== Protein levels in single human oocytes before and after in vivo or in vitro maturation ==

Human oocytes were analysed one cell at a time by label-free mass spectrometry. They were taken at the immature germinal vesicle (GV) stage, matured to metaphase II inside the body, or matured from GV stage in culture (in vitro maturation). During meiotic maturation the nuclear envelope breaks down and a spindle forms while transcription is silent, so protein changes come from translation of stored maternal mRNAs and from protein degradation.

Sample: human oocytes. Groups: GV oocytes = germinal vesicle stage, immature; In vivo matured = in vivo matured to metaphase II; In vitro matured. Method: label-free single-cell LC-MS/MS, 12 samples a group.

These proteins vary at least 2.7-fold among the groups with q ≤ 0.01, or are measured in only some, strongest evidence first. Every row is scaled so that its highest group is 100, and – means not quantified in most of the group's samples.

DNMT1: GV oocytes = 8, In vivo matured = 93, In vitro matured = 100
TACC3: GV oocytes = 9, In vivo matured = 86, In vitro matured = 100
ACTL8: GV oocytes = 26, In vivo matured = 100, In vitro matured = 94
BUB1B: GV oocytes = 33, In vivo matured = 100, In vitro matured = 97
UHRF2: GV oocytes = 27, In vivo matured = 100, In vitro matured = 72
HUWE1: GV oocytes = 100, In vivo matured = 26, In vitro matured = 38

DNMT1, TACC3, BUB1B, UHRF2 and ACTL8 are lowest in GV oocytes and reach high levels in both matured groups. This fits their known translation during maturation and their roles in spindle assembly, the spindle checkpoint and maintenance of DNA methylation.